**Laser-microdissected amyloid plaques, plaque-adjacent tissue and matched regions from non-transgenic mouse brain**

APPPS1-21 mice carry human amyloid precursor protein with the Swedish mutation and presenilin 1 with the L166P mutation, and they develop amyloid-beta plaques early in life. Brain sections were stained with thioflavin-T, which labels amyloid. Plaques, nearby plaque-free tissue and similar regions from non-transgenic littermates were then cut out by laser capture microdissection and analysed by label-free mass spectrometry. Both diffuse and neuritic plaques were collected.

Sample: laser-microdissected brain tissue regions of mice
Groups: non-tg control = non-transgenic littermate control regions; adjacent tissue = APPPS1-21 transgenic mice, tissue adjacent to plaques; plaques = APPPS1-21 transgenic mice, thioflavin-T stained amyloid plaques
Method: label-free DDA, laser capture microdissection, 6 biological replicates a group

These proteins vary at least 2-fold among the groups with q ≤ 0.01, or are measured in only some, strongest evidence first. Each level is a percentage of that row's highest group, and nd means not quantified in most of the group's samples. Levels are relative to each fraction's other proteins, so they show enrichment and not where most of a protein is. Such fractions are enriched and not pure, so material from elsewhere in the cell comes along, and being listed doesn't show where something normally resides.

| gene name | name | non-tg control | adjacent tissue | plaques |
| --- | --- | --- | --- | --- |
| Apoe | Apolipoprotein E | <1 | 4 | 100 |
| Gfap | Glial fibrillary acidic protein | <1 | 74 | 100 |
| Clu | Clusterin | 1 | 11 | 100 |
| Gpc1 | Glypican-1 | 12 | 14 | 100 |
| Nrxn1 | Neurexin-1 | 10 | 9 | 100 |
| Vim | Vimentin | 12 | 48 | 100 |
| Itm2c | Integral membrane protein 2C | 16 | 36 | 100 |
| Vtn | Vitronectin | nd | 5 | 100 |
| Psap | Prosaposin | 15 | 22 | 100 |
| Iigp1 | Interferon-inducible GTPase 1 | nd | 9 | 100 |
| Plcb1 | 1-phosphatidylinositol 4,5-bisphosphate phosphodiesterase beta-1 | 100 | 49 | 12 |
| Lamtor1 | Ragulator complex protein LAMTOR1 | 12 | 25 | 100 |
| Atp9a | Probable phospholipid-transporting ATPase IIA | 15 | 24 | 100 |
| Arfgef3 | Brefeldin A-inhibited guanine nucleotide-exchange protein 3 | nd | 18 | 100 |
| Stx12 | Syntaxin-12 | 27 | 57 | 100 |
| Uba52/Rps27a/Ubb/… | Ubiquitin-ribosomal protein eL40 fusion protein | 40 | 46 | 100 |
| Anxa5 | Annexin A5 | 38 | 66 | 100 |
| Atp8a1 | Phospholipid-transporting ATPase IA | 29 | 44 | 100 |
| Add2 | Beta-adducin | 100 | 72 | 35 |
| Rab2a | Ras-related protein Rab-2A | 38 | 45 | 100 |
| Fdps | Farnesyl pyrophosphate synthase | 42 | 93 | 100 |
| Slc1a4 | Neutral amino acid transporter A | 35 | 100 | 88 |
| Rab14 | Ras-related protein Rab-14 | 44 | 53 | 100 |
| Ncan | Neurocan core protein | 46 | 100 | 88 |

Apolipoprotein E, clusterin and vitronectin, extracellular proteins known to co-deposit with amyloid, are highest in plaques and low elsewhere. The astrocyte markers GFAP and vimentin rise from control tissue to adjacent tissue to plaques, consistent with reactive gliosis around deposits. Neuronal proteins such as phospholipase C beta-1 and beta-adducin are highest in non-transgenic tissue, which fits neuronal displacement by plaques.